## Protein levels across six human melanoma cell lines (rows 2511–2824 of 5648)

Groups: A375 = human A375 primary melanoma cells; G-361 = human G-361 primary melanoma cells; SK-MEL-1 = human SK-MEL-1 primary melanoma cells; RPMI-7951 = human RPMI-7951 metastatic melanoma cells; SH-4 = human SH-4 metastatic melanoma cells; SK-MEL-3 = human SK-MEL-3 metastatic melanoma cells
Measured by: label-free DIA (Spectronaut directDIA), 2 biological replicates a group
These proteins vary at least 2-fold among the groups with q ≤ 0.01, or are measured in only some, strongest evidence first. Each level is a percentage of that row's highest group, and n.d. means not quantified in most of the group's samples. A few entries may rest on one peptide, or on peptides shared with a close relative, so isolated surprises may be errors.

Symbol	Protein name	A375	G-361	SK-MEL-1	RPMI-7951	SH-4	SK-MEL-3
FTSJ3	pre-rRNA 2'-O-ribose RNA methyltransferase FTSJ3	100	65	46	28	40	50
SHPK	Sedoheptulokinase	43	43	100	34	78	86
GARS1	Glycine--tRNA ligase	40	90	33	51	38	100
TMEM175	Endosomal/lysosomal proton channel TMEM175	91	17	90	67	31	100
ARRB2	Beta-arrestin-2	78	27	78	55	100	63
CNST	Consortin	93	15	75	29	100	70
ARHGDIB	Rho GDP-dissociation inhibitor 2	55	36	18	100	12	40
PLXND1	Plexin-D1	25	17	32	100	41	7
SUN2	SUN domain-containing protein 2	33	21	29	100	59	17
KBTBD2	Kelch repeat and BTB domain-containing protein 2	30	37	45	31	57	100
WDR6	tRNA (34-2'-O)-methyltransferase regulator WDR6	100	26	45	50	37	57
SBF2	Myotubularin-related protein 13	27	69	100	84	65	35
SOCS2	Suppressor of cytokine signaling 2	63	48	n.d.	43	100	20
TDRD3	Tudor domain-containing protein 3	100	65	100	75	99	26
DTYMK	Thymidylate kinase	27	63	90	65	100	58
CTBS	Di-N-acetylchitobiase	26	36	41	45	32	100
DNAJB4	DnaJ homolog subfamily B member 4	23	40	27	100	39	69
ATG5	Autophagy protein 5	60	64	68	100	32	88
FKBP1A	Peptidyl-prolyl cis-trans isomerase FKBP1A	68	94	31	88	100	85
FYN	Tyrosine-protein kinase Fyn	20	100	34	54	24	74
HLA-DMA	HLA class II histocompatibility antigen, DM alpha chain	100	10	25	22	86	89
GALK1	Galactokinase	73	90	35	58	67	100
MTSS1	Protein MTSS 1	100	86	29	26	31	29
MOCS2	Molybdopterin synthase catalytic subunit	74	29	53	48	100	58
GDI1	Rab GDP dissociation inhibitor alpha	96	95	100	35	37	75
PTRH2	Peptidyl-tRNA hydrolase 2, mitochondrial	22	90	51	35	47	100
SGK3	Serine/threonine-protein kinase Sgk3	31	47	53	20	100	65
PCCA	Propionyl-CoA carboxylase alpha chain, mitochondrial	100	31	50	67	68	44
AP5S1	AP-5 complex subunit sigma-1	29	42	29	26	23	100
CREB5	Cyclic AMP-responsive element-binding protein 5	n.d.	100	n.d.	27	9	15
IDE	Insulin-degrading enzyme	96	41	83	34	100	38
PIP4P2	Type 2 phosphatidylinositol 4,5-bisphosphate 4-phosphatase	21	34	100	29	66	87
HMBS	Porphobilinogen deaminase	100	34	66	50	55	63
AMZ2	Archaemetzincin-2	54	43	100	23	39	n.d.
BLMH	Bleomycin hydrolase	100	44	60	49	52	34
GSTCD	Glutathione S-transferase C-terminal domain-containing protein	100	50	54	80	85	27
ST6GALNAC1	Alpha-N-acetylgalactosaminide alpha-2,6-sialyltransferase 1	100	54	30	61	56	57
NAA25	N-alpha-acetyltransferase 25, NatB auxiliary subunit	100	71	25	53	64	94
TK2	Thymidine kinase 2, mitochondrial	48	23	53	100	32	60
PSEN2	Presenilin-2	36	61	69	21	94	100
DDX31	ATP-dependent DNA helicase DDX31	67	87	22	100	21	75
CDK5RAP1	Mitochondrial tRNA methylthiotransferase CDK5RAP1	29	76	62	36	91	100
TM9SF2	Transmembrane 9 superfamily member 2	29	63	50	58	59	100
GSS	Glutathione synthetase	65	49	91	33	69	100
FRYL	Protein furry homolog-like	50	57	100	41	33	59
LITAF	Lipopolysaccharide-induced tumor necrosis factor-alpha factor	16	82	100	30	55	27
BPNT1	3'(2'),5'-bisphosphate nucleotidase 1	100	47	40	28	68	85
H2BC26	Histone H2B type 3-B	55	22	38	100	52	38
MAGED1	Melanoma-associated antigen D1	27	100	8	59	29	42
PRELID3B	PRELI domain containing protein 3B	73	48	90	15	100	68
ALDH4A1	Delta-1-pyrroline-5-carboxylate dehydrogenase, mitochondrial	29	53	100	47	50	49
POLD4	DNA polymerase delta subunit 4	82	49	41	100	31	32
CBX4	E3 SUMO-protein ligase CBX4	16	28	26	64	67	100
EFL1	Elongation factor-like GTPase 1	98	57	100	75	32	41
NAXD	ATP-dependent (S)-NAD(P)H-hydrate dehydratase	100	35	30	30	27	65
POGLUT2	Protein O-glucosyltransferase 2	74	21	18	100	60	48
MAN2A1	Alpha-mannosidase 2	35	41	31	100	43	57
TBC1D2B	TBC1 domain family member 2B	48	67	99	62	29	100
CDK5RAP2	CDK5 regulatory subunit-associated protein 2	51	100	16	41	94	24
FBXO3	F-box only protein 3	42	34	100	29	51	29
NFATC1	Nuclear factor of activated T-cells, cytoplasmic 1	100	87	22	n.d.	44	41
SLC2A6	Solute carrier family 2, facilitated glucose transporter member 6	20	100	21	61	52	66
CALR	Calreticulin	55	38	32	100	52	45
GNPNAT1	Glucosamine 6-phosphate N-acetyltransferase	100	32	45	66	62	32
MIS12	Protein MIS12 homolog	100	29	71	94	74	64
TMUB1	Transmembrane and ubiquitin-like domain-containing protein 1	17	47	39	41	100	72
JAK1	Tyrosine-protein kinase JAK1	26	57	73	64	65	100
FERMT1	Fermitin family homolog 1	50	31	16	100	23	33
PTGES2	Prostaglandin E synthase 2	32	100	45	33	51	48
SLC7A4	Cationic amino acid transporter 4	n.d.	100	n.d.	n.d.	10	n.d.
BUB1B	Mitotic checkpoint serine/threonine-protein kinase BUB1 beta	26	36	84	45	100	32
COA6	Cytochrome c oxidase assembly factor 6 homolog	100	78	45	34	51	70
SAMD4A	Protein Smaug homolog 1	21	44	54	44	100	61
TUSC2	Tumor suppressor candidate 2	27	50	22	36	52	100
LEPROTL1	Leptin receptor overlapping transcript-like 1	19	49	49	36	100	75
RAMAC	RNA guanine-N7 methyltransferase activating subunit	55	100	75	32	48	71
ARL6IP6	ADP-ribosylation factor-like protein 6-interacting protein 6	17	19	17	100	33	36
RGL2	Ral guanine nucleotide dissociation stimulator-like 2	51	33	100	40	60	29
LMF2	Lipase maturation factor 2	15	55	45	56	25	100
RPS6KA1	Ribosomal protein S6 kinase alpha-1	100	59	73	43	36	31
MDH2	Malate dehydrogenase, mitochondrial	47	56	47	33	55	100
CSNK1E	Casein kinase I isoform epsilon	34	87	45	28	46	100
PUS1	Pseudouridylate synthase 1 homolog	100	68	100	59	52	35
FASTKD1	FAST kinase domain-containing protein 1, mitochondrial	27	90	87	28	100	67
ALDH18A1	Delta-1-pyrroline-5-carboxylate synthase	100	87	34	90	68	54
SWAP70	Switch-associated protein 70	30	100	64	43	62	54
SEC16A	Protein transport protein Sec16A	52	100	75	38	35	31
NMRAL1	NmrA-like family domain-containing protein 1	50	81	95	30	100	79
MGST3	Glutathione S-transferase 3, mitochondrial	22	68	100	43	79	37
NAGLU	Alpha-N-acetylglucosaminidase	43	90	31	48	100	67
BCL9	B-cell CLL/lymphoma 9 protein	100	53	35	28	62	27
PPP2R5C	Serine/threonine-protein phosphatase 2A 56 kDa regulatory subunit gamma isoform	75	100	32	79	85	84
ARHGEF6	Rho guanine nucleotide exchange factor 6	100	53	59	37	33	78
WASHC4	WASH complex subunit 4	69	78	35	76	81	100
ARNT	Aryl hydrocarbon receptor nuclear translocator	73	61	22	100	72	59
RELB	Transcription factor RelB	100	39	25	74	33	38
TIMM23	Mitochondrial import inner membrane translocase subunit Tim23	21	55	68	43	100	36
SCAI	Protein SCAI	21	100	66	67	94	24
SCARB2	Lysosome membrane protein 2	22	86	43	44	31	100
C11orf98	Uncharacterized protein C11orf98	100	64	79	32	83	79
COL18A1	Collagen alpha-1(XVIII) chain	13	29	11	100	8	32
ZNFX1	NFX1-type zinc finger-containing protein 1	34	51	29	53	29	100
CAD	Multifunctional protein CAD	100	70	32	87	95	74
LSR	Lipolysis-stimulated lipoprotein receptor	16	7	100	36	10	9
C2CD2	C2 domain-containing protein 2	n.d.	9	100	71	n.d.	57
ARHGAP12	Rho GTPase-activating protein 12	100	37	41	59	43	29
CTBP1	C-terminal-binding protein 1	91	43	100	75	56	30
TALDO1	Transaldolase	36	100	41	47	41	74
CHMP2B	Charged multivesicular body protein 2b	56	78	63	27	63	100
CEP170	Centrosomal protein of 170 kDa	100	48	32	76	53	56
ENDOD1	Endonuclease domain-containing 1 protein	23	25	100	56	58	91
ALDOC	Fructose-bisphosphate aldolase C	100	33	41	75	70	87
TACC1	Transforming acidic coiled-coil-containing protein 1	28	41	63	80	62	100
BCAR3	Breast cancer anti-estrogen resistance protein 3	100	42	30	59	26	53
CYB5R1	NADH-cytochrome b5 reductase 1	24	62	39	33	63	100
MCMBP	Mini-chromosome maintenance complex-binding protein	57	39	100	58	96	32
ATP6V0A2	V-type proton ATPase 116 kDa subunit a 2	23	44	76	29	46	100
MDK	Midkine	8	17	100	21	n.d.	38
ERLIN2	Erlin-2	30	48	40	51	95	100
PIGA	Phosphatidylinositol N-acetylglucosaminyltransferase subunit A	25	21	36	19	100	28
RABEP2	Rab GTPase-binding effector protein 2	58	31	100	34	42	39
TTF1	Transcription termination factor 1	94	100	39	29	41	34
EDEM2	ER degradation-enhancing alpha-mannosidase-like protein 2	20	56	40	28	63	100
SATB2	DNA-binding protein SATB2	45	61	75	100	82	27
PGP	Glycerol-3-phosphate phosphatase	58	83	100	35	60	65
PPM1L	Protein phosphatase 1L	44	100	47	18	21	45
DPH1	2-(3-amino-3-carboxypropyl)histidine synthase subunit 1	100	40	29	46	43	64
MYG1	MYG1 exonuclease	100	51	35	52	41	50
TBC1D9B	TBC1 domain family member 9B	75	52	44	35	73	100
HGH1	Protein HGH1 homolog	100	33	77	56	95	53
DTD1	D-aminoacyl-tRNA deacylase 1	75	96	34	100	77	95
VEZF1	Vascular endothelial zinc finger 1	66	22	76	94	100	34
LHFPL2	LHFPL tetraspan subfamily member 2 protein	34	n.d.	22	57	74	100
ECSIT	Evolutionarily conserved signaling intermediate in Toll pathway, mitochondrial	71	33	67	71	100	31
USP14	Ubiquitin carboxyl-terminal hydrolase 14	61	100	67	46	64	35
PARP10	Protein mono-ADP-ribosyltransferase PARP10	40	53	24	48	64	100
NFKBIE	NF-kappa-B inhibitor epsilon	43	29	100	35	51	40
FMC1	Protein FMC1 homolog	60	39	29	37	76	100
PNPLA6	Patatin-like phospholipase domain-containing protein 6	56	55	35	100	40	22
SUMF1	Formylglycine-generating enzyme	31	67	32	47	76	100
PDIA3	Protein disulfide-isomerase A3	38	41	35	100	44	41
PDLIM3	PDZ and LIM domain protein 3	78	100	83	33	35	41
TGFBRAP1	Transforming growth factor-beta receptor-associated protein 1	31	65	100	38	62	96
ANP32B	Acidic leucine-rich nuclear phosphoprotein 32 family member B	89	77	34	100	48	41
LMNB1	Lamin-B1	94	33	50	100	53	29
C5orf22	UPF0489 protein C5orf22	78	100	93	31	60	78
PVR	Poliovirus receptor	78	31	24	100	84	84
GEN1	Flap endonuclease GEN homolog 1	34	34	22	43	100	21
TRIM65	E3 ubiquitin-protein ligase TRIM65	100	31	35	31	45	27
GLRX3	Glutaredoxin-3	100	41	87	54	75	37
CUL9	Cullin-9	100	96	73	8	51	23
RAD23B	UV excision repair protein RAD23 homolog B	100	89	75	76	61	35
GORAB	RAB6-interacting golgin	91	73	50	100	73	29
FMR1	Fragile X messenger ribonucleoprotein 1	66	62	100	58	42	35
RBMS1	RNA-binding motif, single-stranded-interacting protein 1	31	94	56	100	66	67
PEX19	Peroxisomal biogenesis factor 19	71	100	73	32	68	40
UAP1	UDP-N-acetylhexosamine pyrophosphorylase	100	28	21	73	41	49
TRIOBP	TRIO and F-actin-binding protein	62	39	35	100	48	78
NEO1	Neogenin	n.d.	15	100	33	54	29
COA7	Cytochrome c oxidase assembly factor 7	100	65	28	63	50	69
APOBEC3F	DNA dC->dU-editing enzyme APOBEC-3F	100	73	25	70	70	50
EEF1AKMT4	EEF1A lysine methyltransferase 4	83	94	61	29	100	100
ZHX3	Zinc fingers and homeoboxes protein 3	51	26	74	100	42	32
MAP1LC3B2/MAP1LC3B	Microtubule-associated protein 1 light chain 3 beta 2	37	54	100	38	29	64
NUDT18	8-oxo-dGDP phosphatase NUDT18	46	100	34	37	72	26
MPV17	Mitochondrial inner membrane protein Mpv17	49	100	22	69	90	99
LPCAT1	Lysophosphatidylcholine acyltransferase 1	52	34	17	36	89	100
CRAT	Carnitine O-acetyltransferase	70	71	28	78	71	100
SETDB1	Histone-lysine N-methyltransferase SETDB1	100	43	28	75	50	33
TFAP2C	Transcription factor AP-2 gamma	40	60	20	48	48	100
TSPYL4	Testis-specific Y-encoded-like protein 4	24	91	90	27	100	73
TBL2	Transducin beta-like protein 2	21	57	26	75	65	100
ITPR3	Inositol 1,4,5-trisphosphate-gated calcium channel ITPR3	79	54	75	100	44	19
PCCB	Propionyl-CoA carboxylase beta chain, mitochondrial	86	33	53	62	100	40
CSTF3	Cleavage stimulation factor subunit 3	100	85	58	97	60	36
NHLRC2	NHL repeat-containing protein 2	100	43	81	53	90	32
DNAJC9	DnaJ homolog subfamily C member 9	59	37	86	97	100	38
BCAN	Brevican core protein	n.d.	n.d.	n.d.	12	n.d.	100
CRIPT	Cysteine-rich PDZ-binding protein	33	100	44	43	78	76
DNM1L	Dynamin-1-like protein	100	62	51	33	67	54
ITGA6	Integrin alpha-6	24	44	12	100	30	86
AGTPBP1	Cytosolic carboxypeptidase 1	24	100	49	25	57	33
GLO1	Lactoylglutathione lyase	46	78	79	39	100	36
DEPDC5	GATOR1 complex protein DEPDC5	66	89	100	22	15	69
SLC16A1	Monocarboxylate transporter 1	76	31	40	84	100	71
LRP1	Prolow-density lipoprotein receptor-related protein 1	58	49	34	100	50	42
ERMP1	Endoplasmic reticulum metallopeptidase 1	37	79	73	87	100	19
HP1BP3	Heterochromatin protein 1-binding protein 3	80	94	68	100	36	84
MDP1	Magnesium-dependent phosphatase 1	93	32	39	65	100	67
PPP1R3D	Protein phosphatase 1 regulatory subunit 3D	52	66	100	29	63	82
PDPR	Pyruvate dehydrogenase phosphatase regulatory subunit, mitochondrial	100	39	81	59	33	81
PLS3	Plastin-3	41	93	50	57	35	100
IL16	Pro-interleukin-16	27	25	100	35	31	26
PTGR2	Prostaglandin reductase 2	100	64	57	47	32	49
NPEPL1	Probable aminopeptidase NPEPL1	67	100	32	43	66	68
CMPK2	UMP-CMP kinase 2, mitochondrial	51	60	100	58	27	96
SLC3A2	Amino acid transporter heavy chain SLC3A2	29	69	82	32	100	66
RCOR1	REST corepressor 1	84	67	26	100	74	49
SRPX	Sushi repeat-containing protein SRPX	27	41	14	100	35	75
DYNC1H1	Cytoplasmic dynein 1 heavy chain 1	37	80	49	66	71	100
PMVK	Phosphomevalonate kinase	48	56	37	32	100	38
DDX60L	Probable ATP-dependent RNA helicase DDX60-like	56	29	17	14	10	100
CYB5A	Cytochrome b5	29	80	63	100	73	39
TBCK	TBC domain-containing protein kinase-like protein	70	58	26	69	100	22
NBR1	Next to BRCA1 gene 1 protein	41	36	37	21	18	100
BIRC2	Baculoviral IAP repeat-containing protein 2	85	36	100	55	62	27
MEA1	Male-enhanced antigen 1	31	60	100	28	76	50
WDR55	WD repeat-containing protein 55	65	70	94	33	52	100
CDC42EP4	Cdc42 effector protein 4	65	60	32	83	52	100
RYBP	RING1 and YY1-binding protein	50	24	53	100	70	76
SMYD2	N-lysine methyltransferase SMYD2	60	24	41	36	100	33
TMEM123	Porimin	33	28	73	100	70	64
AMOTL2	Angiomotin-like protein 2	43	43	76	72	18	100
SEMA3B	Semaphorin-3B	100	n.d.	n.d.	26	10	n.d.
PPP1R18	Phostensin	33	67	56	100	58	36
GOPC	Golgi-associated PDZ and coiled-coil motif-containing protein	37	77	52	85	35	100
COL12A1	Collagen alpha-1(XII) chain	16	n.d.	n.d.	100	n.d.	13
ANKMY2	Ankyrin repeat and MYND domain-containing protein 2	32	100	95	82	41	81
SYPL1	Synaptophysin-like protein 1	29	67	57	49	55	100
BCL2L13	Bcl-2-like protein 13	20	59	62	25	48	100
NUDT1	Oxidized purine nucleoside triphosphate hydrolase	34	100	80	83	49	42
PLPBP	Pyridoxal phosphate homeostasis protein	31	40	57	46	100	82
PHACTR4	Phosphatase and actin regulator 4	69	30	73	78	54	100
PARP14	Protein mono-ADP-ribosyltransferase PARP14	34	32	31	58	55	100
CAAP1	Caspase activity and apoptosis inhibitor 1	100	30	52	72	47	28
AMPD2	AMP deaminase 2	73	100	33	59	44	50
ECH1	Delta(3,5)-Delta(2,4)-dienoyl-CoA isomerase, mitochondrial	100	36	42	61	32	68
ACSL4	Long-chain-fatty-acid--CoA ligase 4	34	61	100	39	74	43
NSUN2	RNA cytosine C(5)-methyltransferase NSUN2	93	100	41	37	56	73
DCBLD2	Discoidin, CUB and LCCL domain-containing protein 2	43	42	100	66	27	99
CDCA8	Borealin	15	39	64	41	42	100
UNK	RING finger protein unkempt homolog	60	53	100	30	81	61
COX10	Protoheme IX farnesyltransferase, mitochondrial	n.d.	100	87	18	52	22
FOXRED1	FAD-dependent oxidoreductase domain-containing protein 1	93	90	100	66	56	36
CPPED1	Serine/threonine-protein phosphatase CPPED1	75	100	57	65	30	80
RSF1	Remodeling and spacing factor 1	87	61	83	100	32	83
SLC18B1	MFS-type transporter SLC18B1	100	71	23	42	22	n.d.
LRPAP1	Alpha-2-macroglobulin receptor-associated protein	28	66	81	41	68	100
TDP1	Tyrosyl-DNA phosphodiesterase 1	44	33	19	100	98	41
PDXP	Chronophin	58	42	100	34	75	63
XRN2	5'-3' exoribonuclease 2	54	66	26	69	46	100
PMF1	Polyamine-modulated factor 1	100	33	58	84	75	66
BROX	BRO1 domain-containing protein BROX	100	30	39	38	81	47
SCAF4	SR-related and CTD-associated factor 4	75	33	76	88	70	100
CD200	OX-2 membrane glycoprotein	n.d.	17	14	n.d.	100	26
SLC35F6	Solute carrier family 35 member F6	24	46	32	22	59	100
E2F4	Transcription factor E2F4	100	41	31	57	33	31
KCTD21	BTB/POZ domain-containing protein KCTD21	22	100	37	42	42	43
CCDC137	Coiled-coil domain-containing protein 137	78	100	41	33	67	100
CA13	Carbonic anhydrase 13	34	95	100	53	26	53
CCDC14	Coiled-coil domain-containing protein 14	25	42	57	47	100	43
PAPOLA	Poly(A) polymerase alpha	54	48	31	47	100	39
CBX1	Chromobox protein homolog 1	50	33	100	51	88	51
PRICKLE3	Prickle planar cell polarity protein 3	33	100	61	38	62	25
PKN1	Serine/threonine-protein kinase N1	100	96	99	91	93	31
CLMN	Calmin	100	17	15	12	39	13
TPP1	Tripeptidyl-peptidase 1	30	69	30	43	42	100
NRBP2	Nuclear receptor-binding protein 2	49	100	29	65	81	56
CRABP1	Cellular retinoic acid-binding protein 1	32	100	n.d.	65	n.d.	15
CHP1	Calcineurin B homologous protein 1	33	91	100	43	39	84
FH	Fumarate hydratase, mitochondrial	100	39	89	41	82	84
DCAF8	DDB1- and CUL4-associated factor 8	98	100	53	58	63	38
VPS33A	Vacuolar protein sorting-associated protein 33A	40	84	85	36	50	100
GEMIN4	Gem-associated protein 4	100	33	46	55	65	56
G6PC3	Glucose-6-phosphatase 3	28	29	21	23	63	100
THAP12	52 kDa repressor of the inhibitor of the protein kinase	100	38	51	79	43	14
HFE	Hereditary hemochromatosis protein	52	27	35	46	100	69
LACTB2	Endoribonuclease LACTB2	70	81	80	35	63	100
HMGB3	High mobility group protein B3	39	53	51	100	25	27
STK17B	Serine/threonine-protein kinase 17B	19	61	72	100	65	28
BOLA2	BolA-like protein 2	100	55	75	30	48	63
B4GALT7	Beta-1,4-galactosyltransferase 7	55	62	32	100	53	87
TRIO	Triple functional domain protein	35	100	79	50	35	45
NOP9	Nucleolar protein 9	45	69	44	65	32	100
ST13	Hsc70-interacting protein	47	65	100	36	48	48
TM2D3	TM2 domain-containing protein 3	24	92	54	57	56	100
AKAP11	A-kinase anchor protein 11	38	100	89	43	78	23
LYPLA2	Acyl-protein thioesterase 2	100	67	39	29	41	46
SAMD1	Sterile alpha motif domain-containing protein 1	100	41	44	84	40	31
NOC3L	Nucleolar complex protein 3 homolog	100	48	32	44	28	34
UBE2D1/UBE2D4	Ubiquitin-conjugating enzyme E2 D1	100	59	70	66	53	33
CPNE3	Copine-3	69	43	82	50	100	37
CAT	Catalase	72	100	72	83	37	37
HEATR3	HEAT repeat-containing protein 3	33	61	68	87	75	100
CPT2	Carnitine O-palmitoyltransferase 2, mitochondrial	87	71	33	49	66	100
PEX13	Peroxisomal membrane protein PEX13	31	100	44	40	67	52
ELF1	ETS-related transcription factor Elf-1	55	41	100	53	73	31
PPAT	Amidophosphoribosyltransferase	100	64	82	53	78	34
ZNF787	Zinc finger protein 787	50	24	90	55	55	100
CPQ	Carboxypeptidase Q	10	88	92	91	27	100
FAM174A	Membrane protein FAM174A	54	69	32	12	47	100
FBXO4	F-box only protein 4	100	50	28	93	55	45
ATP13A2	Polyamine-transporting ATPase 13A2	20	26	100	38	25	38
C1orf21	Uncharacterized protein C1orf21	22	32	41	17	100	26
CRELD1	Protein disulfide isomerase CRELD1	20	51	21	100	57	77
STN1	CST complex subunit STN1	100	20	40	49	52	n.d.
SLC4A7	Sodium bicarbonate cotransporter 3	100	52	42	54	25	46
PASK	PAS domain-containing serine/threonine-protein kinase	22	75	100	23	98	69
DNLZ	DNL-type zinc finger protein	50	32	100	27	40	52
EEPD1	Endonuclease/exonuclease/phosphatase family domain-containing protein 1	19	66	98	84	40	100
TRPV2	Transient receptor potential cation channel subfamily V member 2	20	42	100	75	68	80
RAP1GDS1	Rap1 GTPase-GDP dissociation stimulator 1	32	12	42	35	100	16
DNAJC1	DnaJ homolog subfamily C member 1	21	37	49	100	63	30
YWHAZ	14-3-3 protein zeta/delta	51	74	58	55	100	34
CDK9	Cyclin-dependent kinase 9	100	77	34	60	68	59
BDH2	Dehydrogenase/reductase SDR family member 6	40	72	46	33	43	100
TOM1L2	TOM1-like protein 2	100	32	79	65	53	96
RNF34	E3 ubiquitin-protein ligase RNF34	26	51	100	31	25	43
SMCR8	Guanine nucleotide exchange protein SMCR8	86	24	50	100	68	21
SUGP2	SURP and G-patch domain-containing protein 2	60	100	76	73	32	54
POLD3	DNA polymerase delta subunit 3	72	33	85	100	67	41
CWC22	Pre-mRNA-splicing factor CWC22 homolog	62	51	43	100	54	34
FLCN	Folliculin	21	44	54	28	100	63
PDCD10	Programmed cell death protein 10	29	37	41	100	25	97